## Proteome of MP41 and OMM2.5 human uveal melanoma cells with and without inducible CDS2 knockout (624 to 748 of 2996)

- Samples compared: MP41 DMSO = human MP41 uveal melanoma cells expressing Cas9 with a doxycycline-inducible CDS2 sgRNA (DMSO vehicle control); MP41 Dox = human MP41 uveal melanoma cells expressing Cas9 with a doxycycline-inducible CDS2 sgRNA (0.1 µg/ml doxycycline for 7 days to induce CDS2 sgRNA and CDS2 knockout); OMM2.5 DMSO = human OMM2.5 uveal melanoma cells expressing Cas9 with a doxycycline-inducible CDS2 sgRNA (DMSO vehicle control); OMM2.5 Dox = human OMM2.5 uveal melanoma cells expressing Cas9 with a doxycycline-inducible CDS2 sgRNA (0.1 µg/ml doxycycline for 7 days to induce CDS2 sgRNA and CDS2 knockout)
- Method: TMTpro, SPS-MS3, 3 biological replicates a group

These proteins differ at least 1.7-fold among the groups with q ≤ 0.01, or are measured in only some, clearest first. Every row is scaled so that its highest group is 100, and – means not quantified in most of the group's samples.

- GSTP1, Glutathione S-transferase P	MP41 DMSO = 83, MP41 Dox = 100, OMM2.5 DMSO = 25, OMM2.5 Dox = 32
- CDCA5, Sororin	MP41 DMSO = 100, MP41 Dox = 100, OMM2.5 DMSO = 72, OMM2.5 Dox = 18
- CCDC18, Coiled-coil domain-containing protein 18	MP41 DMSO = 100, MP41 Dox = 85, OMM2.5 DMSO = 26, OMM2.5 Dox = 16
- GALK2, N-acetylgalactosamine kinase	MP41 DMSO = 26, MP41 Dox = 28, OMM2.5 DMSO = 100, OMM2.5 Dox = 93
- TOPBP1, DNA topoisomerase 2-binding protein 1	MP41 DMSO = 100, MP41 Dox = 88, OMM2.5 DMSO = 49, OMM2.5 Dox = 26
- PBDC1, Protein PBDC1	MP41 DMSO = 30, MP41 Dox = 30, OMM2.5 DMSO = 93, OMM2.5 Dox = 100
- GSTM3, Glutathione S-transferase Mu 3	MP41 DMSO = 93, MP41 Dox = 100, OMM2.5 DMSO = 28, OMM2.5 Dox = 32
- OARD1, ADP-ribose glycohydrolase OARD1	MP41 DMSO = 87, MP41 Dox = 100, OMM2.5 DMSO = 26, OMM2.5 Dox = 25
- MROH1, Maestro heat-like repeat-containing protein family member 1	MP41 DMSO = 26, MP41 Dox = 38, OMM2.5 DMSO = 62, OMM2.5 Dox = 100
- SGCB, Beta-sarcoglycan	MP41 DMSO = 90, MP41 Dox = 100, OMM2.5 DMSO = 35, OMM2.5 Dox = 29
- VLDLR, Very low-density lipoprotein receptor	MP41 DMSO = 28, MP41 Dox = 35, OMM2.5 DMSO = 90, OMM2.5 Dox = 100
- LGALS1, Galectin-1	MP41 DMSO = 92, MP41 Dox = 100, OMM2.5 DMSO = 27, OMM2.5 Dox = 29
- ZC2HC1A, Zinc finger C2HC domain-containing protein 1A	MP41 DMSO = 28, MP41 Dox = 31, OMM2.5 DMSO = 100, OMM2.5 Dox = 91
- CDC123, Translation initiation factor eIF2 assembly protein	MP41 DMSO = 29, MP41 Dox = 32, OMM2.5 DMSO = 95, OMM2.5 Dox = 100
- PKMYT1, Membrane-associated tyrosine- and threonine-specific cdc2-inhibitory kinase	MP41 DMSO = 100, MP41 Dox = 89, OMM2.5 DMSO = 81, OMM2.5 Dox = 22
- CCNB1, G2/mitotic-specific cyclin-B1	MP41 DMSO = 80, MP41 Dox = 90, OMM2.5 DMSO = 100, OMM2.5 Dox = 27
- BCL11A, BCL11 transcription factor A	MP41 DMSO = 100, MP41 Dox = 83, OMM2.5 DMSO = 35, OMM2.5 Dox = 28
- BRSK2, Serine/threonine-protein kinase BRSK2	MP41 DMSO = 100, MP41 Dox = 87, OMM2.5 DMSO = 28, OMM2.5 Dox = 28
- NAPG, Gamma-soluble NSF attachment protein	MP41 DMSO = 98, MP41 Dox = 100, OMM2.5 DMSO = 24, OMM2.5 Dox = 30
- TECPR2, Tectonin beta-propeller repeat-containing protein 2	MP41 DMSO = 100, MP41 Dox = 87, OMM2.5 DMSO = 21, OMM2.5 Dox = 22
- HSPBP1, Hsp70-binding protein 1	MP41 DMSO = 100, MP41 Dox = 93, OMM2.5 DMSO = 39, OMM2.5 Dox = 31
- PAXX, Protein PAXX	MP41 DMSO = 22, MP41 Dox = 24, OMM2.5 DMSO = 63, OMM2.5 Dox = 100
- CDC20, Cell division cycle protein 20 homolog	MP41 DMSO = 100, MP41 Dox = 81, OMM2.5 DMSO = 76, OMM2.5 Dox = 17
- SHCBP1, SHC SH2 domain-binding protein 1	MP41 DMSO = 100, MP41 Dox = 99, OMM2.5 DMSO = 63, OMM2.5 Dox = 27
- POGLUT2, Protein O-glucosyltransferase 2	MP41 DMSO = 83, MP41 Dox = 100, OMM2.5 DMSO = 27, OMM2.5 Dox = 25
- RAP1GAP, Rap1 GTPase-activating protein 1	MP41 DMSO = 26, MP41 Dox = 24, OMM2.5 DMSO = 100, OMM2.5 Dox = 80
- ATL3, Atlastin-3	MP41 DMSO = 95, MP41 Dox = 100, OMM2.5 DMSO = 29, OMM2.5 Dox = 37
- CYFIP2, Cytoplasmic FMR1-interacting protein 2	MP41 DMSO = 93, MP41 Dox = 100, OMM2.5 DMSO = 31, OMM2.5 Dox = 32
- PPP5C, Serine/threonine-protein phosphatase 5	MP41 DMSO = 100, MP41 Dox = 90, OMM2.5 DMSO = 32, OMM2.5 Dox = 27
- ZNF696, Zinc finger protein 696	MP41 DMSO = 28, MP41 Dox = 27, OMM2.5 DMSO = 100, OMM2.5 Dox = 95
- UCK1, Uridine-cytidine kinase 1	MP41 DMSO = 97, MP41 Dox = 100, OMM2.5 DMSO = 56, OMM2.5 Dox = 28
- MEPCE, 7SK snRNA methylphosphate capping enzyme	MP41 DMSO = 29, MP41 Dox = 31, OMM2.5 DMSO = 100, OMM2.5 Dox = 95
- PLEKHA1, Pleckstrin homology domain-containing family A member 1	MP41 DMSO = 27, MP41 Dox = 26, OMM2.5 DMSO = 100, OMM2.5 Dox = 83
- IARS2, Isoleucine--tRNA ligase, mitochondrial	MP41 DMSO = 31, MP41 Dox = 33, OMM2.5 DMSO = 84, OMM2.5 Dox = 100
- PRIM1, DNA primase small subunit	MP41 DMSO = 100, MP41 Dox = 93, OMM2.5 DMSO = 72, OMM2.5 Dox = 25
- GMNN, Geminin	MP41 DMSO = 100, MP41 Dox = 72, OMM2.5 DMSO = 84, OMM2.5 Dox = 20
- STK11IP, Serine/threonine-protein kinase 11-interacting protein	MP41 DMSO = 29, MP41 Dox = 32, OMM2.5 DMSO = 84, OMM2.5 Dox = 100
- CNRIP1, CB1 cannabinoid receptor-interacting protein 1	MP41 DMSO = 26, MP41 Dox = 26, OMM2.5 DMSO = 74, OMM2.5 Dox = 100
- BMAL1, Basic helix-loop-helix ARNT-like protein 1	MP41 DMSO = 100, MP41 Dox = 92, OMM2.5 DMSO = 29, OMM2.5 Dox = 32
- MCM4, DNA replication licensing factor MCM4	MP41 DMSO = 100, MP41 Dox = 90, OMM2.5 DMSO = 44, OMM2.5 Dox = 27
- CNN3, Calponin-3	MP41 DMSO = 100, MP41 Dox = 96, OMM2.5 DMSO = 40, OMM2.5 Dox = 32
- NCAPD2, Condensin complex subunit 1	MP41 DMSO = 100, MP41 Dox = 87, OMM2.5 DMSO = 56, OMM2.5 Dox = 26
- TNS3, Tensin-3	MP41 DMSO = 100, MP41 Dox = 84, OMM2.5 DMSO = 48, OMM2.5 Dox = 28
- PTGFRN, Prostaglandin F2 receptor negative regulator	MP41 DMSO = 100, MP41 Dox = 96, OMM2.5 DMSO = 29, OMM2.5 Dox = 28
- TNFAIP3, Tumor necrosis factor alpha-induced protein 3	MP41 DMSO = 100, MP41 Dox = 78, OMM2.5 DMSO = 28, OMM2.5 Dox = 24
- CPSF7, Cleavage and polyadenylation specificity factor subunit 7	MP41 DMSO = 89, MP41 Dox = 100, OMM2.5 DMSO = 31, OMM2.5 Dox = 30
- BROX, BRO1 domain-containing protein BROX	MP41 DMSO = 32, MP41 Dox = 33, OMM2.5 DMSO = 100, OMM2.5 Dox = 96
- RLF, Zinc finger protein Rlf	MP41 DMSO = 100, MP41 Dox = 96, OMM2.5 DMSO = 31, OMM2.5 Dox = 27
- ZZZ3, ZZ-type zinc finger-containing protein 3	MP41 DMSO = 100, MP41 Dox = 96, OMM2.5 DMSO = 39, OMM2.5 Dox = 30
- TOM1L1, TOM1-like protein 1	MP41 DMSO = 27, MP41 Dox = 28, OMM2.5 DMSO = 93, OMM2.5 Dox = 100
- COL17A1, Collagen alpha-1(XVII) chain	MP41 DMSO = 100, MP41 Dox = 80, OMM2.5 DMSO = 21, OMM2.5 Dox = 33
- ZNF503, Zinc finger protein 503	MP41 DMSO = 30, MP41 Dox = 26, OMM2.5 DMSO = 100, OMM2.5 Dox = 79
- DLGAP5, Disks large-associated protein 5	MP41 DMSO = 100, MP41 Dox = 91, OMM2.5 DMSO = 99, OMM2.5 Dox = 27
- SBF1, Myotubularin-related protein 5	MP41 DMSO = 100, MP41 Dox = 93, OMM2.5 DMSO = 38, OMM2.5 Dox = 30
- SVIL, Supervillin	MP41 DMSO = 26, MP41 Dox = 26, OMM2.5 DMSO = 83, OMM2.5 Dox = 100
- CD63, CD63 antigen	MP41 DMSO = 100, MP41 Dox = 84, OMM2.5 DMSO = 25, OMM2.5 Dox = 36
- MTSS2, Protein MTSS 2	MP41 DMSO = 82, MP41 Dox = 100, OMM2.5 DMSO = 49, OMM2.5 Dox = 28
- RNF170, E3 ubiquitin-protein ligase RNF170	MP41 DMSO = 30, MP41 Dox = 29, OMM2.5 DMSO = 82, OMM2.5 Dox = 100
- SMIM20, Small integral membrane protein 20	MP41 DMSO = 29, MP41 Dox = 33, OMM2.5 DMSO = 80, OMM2.5 Dox = 100
- PLK1, Serine/threonine-protein kinase PLK1	MP41 DMSO = 92, MP41 Dox = 86, OMM2.5 DMSO = 100, OMM2.5 Dox = 21
- TCN2, Transcobalamin-2	MP41 DMSO = 26, MP41 Dox = 35, OMM2.5 DMSO = 100, OMM2.5 Dox = 98
- PPP1R35, Protein phosphatase 1 regulatory subunit 35	MP41 DMSO = 100, MP41 Dox = 89, OMM2.5 DMSO = 39, OMM2.5 Dox = 29
- MANEAL, Glycoprotein endo-alpha-1,2-mannosidase-like protein	MP41 DMSO = 100, MP41 Dox = 67, OMM2.5 DMSO = 87, OMM2.5 Dox = 29
- FCHSD1, F-BAR and double SH3 domains protein 1	MP41 DMSO = 32, MP41 Dox = 30, OMM2.5 DMSO = 72, OMM2.5 Dox = 100
- RBM34, RNA-binding protein 34	MP41 DMSO = 28, MP41 Dox = 33, OMM2.5 DMSO = 78, OMM2.5 Dox = 100
- CHORDC1, Cysteine and histidine-rich domain-containing protein 1	MP41 DMSO = 31, MP41 Dox = 29, OMM2.5 DMSO = 100, OMM2.5 Dox = 99
- SMC4, Structural maintenance of chromosomes protein 4	MP41 DMSO = 100, MP41 Dox = 86, OMM2.5 DMSO = 47, OMM2.5 Dox = 26
- PSPH, Phosphoserine phosphatase	MP41 DMSO = 23, MP41 Dox = 33, OMM2.5 DMSO = 57, OMM2.5 Dox = 100
- SKA1, SKA complex subunit 1	MP41 DMSO = 100, MP41 Dox = 92, OMM2.5 DMSO = 53, OMM2.5 Dox = 22
- PHF3, PHD finger protein 3	MP41 DMSO = 99, MP41 Dox = 100, OMM2.5 DMSO = 36, OMM2.5 Dox = 32
- TPM1, Tropomyosin alpha-1 chain	MP41 DMSO = 100, MP41 Dox = 94, OMM2.5 DMSO = 26, OMM2.5 Dox = 26
- PFKFB2, 6-phosphofructo-2-kinase/fructose-2,6-bisphosphatase 2	MP41 DMSO = 30, MP41 Dox = 37, OMM2.5 DMSO = 83, OMM2.5 Dox = 100
- MNS1, Meiosis-specific nuclear structural protein 1	MP41 DMSO = 100, MP41 Dox = 96, OMM2.5 DMSO = 35, OMM2.5 Dox = 28
- NLN, Neurolysin, mitochondrial	MP41 DMSO = 34, MP41 Dox = 30, OMM2.5 DMSO = 88, OMM2.5 Dox = 100
- RELB, Transcription factor RelB	MP41 DMSO = 29, MP41 Dox = 35, OMM2.5 DMSO = 82, OMM2.5 Dox = 100
- SUV39H1, Histone-lysine N-methyltransferase SUV39H1	MP41 DMSO = 100, MP41 Dox = 88, OMM2.5 DMSO = 98, OMM2.5 Dox = 28
- SLC24A5, Sodium/potassium/calcium exchanger 5	MP41 DMSO = 28, MP41 Dox = 24, OMM2.5 DMSO = 100, OMM2.5 Dox = 54
- MRS2, Magnesium transporter MRS2 homolog, mitochondrial	MP41 DMSO = 100, MP41 Dox = 89, OMM2.5 DMSO = 32, OMM2.5 Dox = 35
- RAB11FIP1, Rab11 family-interacting protein 1	MP41 DMSO = 100, MP41 Dox = 95, OMM2.5 DMSO = 34, OMM2.5 Dox = 31
- PPFIBP1, Liprin-beta-1	MP41 DMSO = 100, MP41 Dox = 88, OMM2.5 DMSO = 30, OMM2.5 Dox = 26
- UBE2C, Ubiquitin-conjugating enzyme E2 C	MP41 DMSO = 100, MP41 Dox = 89, OMM2.5 DMSO = 80, OMM2.5 Dox = 23
- RPS6KA4, Ribosomal protein S6 kinase alpha-4	MP41 DMSO = 100, MP41 Dox = 88, OMM2.5 DMSO = 39, OMM2.5 Dox = 27
- IRF4, Interferon regulatory factor 4	MP41 DMSO = 28, MP41 Dox = 25, OMM2.5 DMSO = 100, OMM2.5 Dox = 70
- TNRC18, Trinucleotide repeat-containing gene 18 protein	MP41 DMSO = 26, MP41 Dox = 32, OMM2.5 DMSO = 94, OMM2.5 Dox = 100
- GPX1, Glutathione peroxidase 1	MP41 DMSO = 28, MP41 Dox = 15, OMM2.5 DMSO = 67, OMM2.5 Dox = 100
- ATP6V1H, V-type proton ATPase subunit H	MP41 DMSO = 97, MP41 Dox = 100, OMM2.5 DMSO = 31, OMM2.5 Dox = 31
- SPTLC3, Serine palmitoyltransferase 3	MP41 DMSO = 33, MP41 Dox = 26, OMM2.5 DMSO = 100, OMM2.5 Dox = 75
- CMBL, Carboxymethylenebutenolidase homolog	MP41 DMSO = 25, MP41 Dox = 28, OMM2.5 DMSO = 98, OMM2.5 Dox = 100
- JAG1, Protein jagged-1	MP41 DMSO = 92, MP41 Dox = 100, OMM2.5 DMSO = 24, OMM2.5 Dox = 23
- CPVL, Probable serine carboxypeptidase CPVL	MP41 DMSO = 24, MP41 Dox = 35, OMM2.5 DMSO = 83, OMM2.5 Dox = 100
- ERAP1, Endoplasmic reticulum aminopeptidase 1	MP41 DMSO = 100, MP41 Dox = 100, OMM2.5 DMSO = 27, OMM2.5 Dox = 33
- SEPTIN3, Neuronal-specific septin-3	MP41 DMSO = 95, MP41 Dox = 100, OMM2.5 DMSO = 29, OMM2.5 Dox = 29
- FAT1, Protocadherin Fat 1	MP41 DMSO = 100, MP41 Dox = 91, OMM2.5 DMSO = 31, OMM2.5 Dox = 37
- PTK7, Inactive tyrosine-protein kinase 7	MP41 DMSO = 88, MP41 Dox = 100, OMM2.5 DMSO = 44, OMM2.5 Dox = 31
- SLC2A3, Solute carrier family 2, facilitated glucose transporter member 3	MP41 DMSO = 100, MP41 Dox = 91, OMM2.5 DMSO = 24, OMM2.5 Dox = 30
- MCM2, DNA replication licensing factor MCM2	MP41 DMSO = 100, MP41 Dox = 96, OMM2.5 DMSO = 46, OMM2.5 Dox = 30
- TOR1A, Torsin-1A	MP41 DMSO = 31, MP41 Dox = 33, OMM2.5 DMSO = 83, OMM2.5 Dox = 100
- ZNF451, E3 SUMO-protein ligase ZNF451	MP41 DMSO = 100, MP41 Dox = 97, OMM2.5 DMSO = 37, OMM2.5 Dox = 33
- PLIN3, Perilipin-3	MP41 DMSO = 29, MP41 Dox = 33, OMM2.5 DMSO = 97, OMM2.5 Dox = 100
- PTRH2, Peptidyl-tRNA hydrolase 2, mitochondrial	MP41 DMSO = 28, MP41 Dox = 26, OMM2.5 DMSO = 55, OMM2.5 Dox = 100
- ASPH, Aspartyl/asparaginyl beta-hydroxylase	MP41 DMSO = 97, MP41 Dox = 100, OMM2.5 DMSO = 31, OMM2.5 Dox = 35
- APRT, Adenine phosphoribosyltransferase	MP41 DMSO = 35, MP41 Dox = 30, OMM2.5 DMSO = 98, OMM2.5 Dox = 100
- CDK18, Cyclin-dependent kinase 18	MP41 DMSO = 31, MP41 Dox = 41, OMM2.5 DMSO = 100, OMM2.5 Dox = 86
- SSH1, Protein phosphatase Slingshot homolog 1	MP41 DMSO = 32, MP41 Dox = 34, OMM2.5 DMSO = 75, OMM2.5 Dox = 100
- POC5, Centrosomal protein POC5	MP41 DMSO = 83, MP41 Dox = 100, OMM2.5 DMSO = 45, OMM2.5 Dox = 26
- SCARB1, Scavenger receptor class B member 1	MP41 DMSO = 65, MP41 Dox = 100, OMM2.5 DMSO = 23, OMM2.5 Dox = 62
- TFB2M, Dimethyladenosine transferase 2, mitochondrial	MP41 DMSO = 32, MP41 Dox = 34, OMM2.5 DMSO = 98, OMM2.5 Dox = 100
- B4GALT3, Beta-1,4-galactosyltransferase 3	MP41 DMSO = 30, MP41 Dox = 29, OMM2.5 DMSO = 65, OMM2.5 Dox = 100
- DHCR24, Delta(24)-sterol reductase	MP41 DMSO = 100, MP41 Dox = 94, OMM2.5 DMSO = 18, OMM2.5 Dox = 21
- ARHGEF2, Rho guanine nucleotide exchange factor 2	MP41 DMSO = 25, MP41 Dox = 35, OMM2.5 DMSO = 34, OMM2.5 Dox = 100
- MMUT, Methylmalonyl-CoA mutase, mitochondrial	MP41 DMSO = 92, MP41 Dox = 100, OMM2.5 DMSO = 29, OMM2.5 Dox = 43
- XPO5, Exportin-5	MP41 DMSO = 100, MP41 Dox = 93, OMM2.5 DMSO = 35, OMM2.5 Dox = 34
- TXNRD1, Thioredoxin reductase 1, cytoplasmic	MP41 DMSO = 25, MP41 Dox = 28, OMM2.5 DMSO = 57, OMM2.5 Dox = 100
- RSAD1, Radical S-adenosyl methionine domain-containing protein 1, mitochondrial	MP41 DMSO = 33, MP41 Dox = 30, OMM2.5 DMSO = 99, OMM2.5 Dox = 100
- EPS8L2, Epidermal growth factor receptor kinase substrate 8-like protein 2	MP41 DMSO = 88, MP41 Dox = 100, OMM2.5 DMSO = 33, OMM2.5 Dox = 34
- RTN2, Reticulon-2	MP41 DMSO = 26, MP41 Dox = 27, OMM2.5 DMSO = 71, OMM2.5 Dox = 100
- PTK2, Focal adhesion kinase 1	MP41 DMSO = 34, MP41 Dox = 33, OMM2.5 DMSO = 95, OMM2.5 Dox = 100
- COX18, Cytochrome c oxidase assembly protein COX18, mitochondrial	MP41 DMSO = 93, MP41 Dox = 100, OMM2.5 DMSO = 30, OMM2.5 Dox = 31
- MIS18BP1, Mis18-binding protein 1	MP41 DMSO = 95, MP41 Dox = 100, OMM2.5 DMSO = 33, OMM2.5 Dox = 16
- CTSL, Procathepsin L	MP41 DMSO = 31, MP41 Dox = 32, OMM2.5 DMSO = 67, OMM2.5 Dox = 100
- TGS1, Trimethylguanosine synthase	MP41 DMSO = 100, MP41 Dox = 95, OMM2.5 DMSO = 32, OMM2.5 Dox = 33
- IGF2BP3, Insulin-like growth factor 2 mRNA-binding protein 3	MP41 DMSO = 32, MP41 Dox = 33, OMM2.5 DMSO = 96, OMM2.5 Dox = 100
- WARS1, Tryptophan--tRNA ligase, cytoplasmic	MP41 DMSO = 23, MP41 Dox = 37, OMM2.5 DMSO = 38, OMM2.5 Dox = 100
- C4A, Complement C4-A	MP41 DMSO = 77, MP41 Dox = 100, OMM2.5 DMSO = 21, OMM2.5 Dox = 48
- IMPA1, Inositol monophosphatase 1	MP41 DMSO = 30, MP41 Dox = 32, OMM2.5 DMSO = 88, OMM2.5 Dox = 100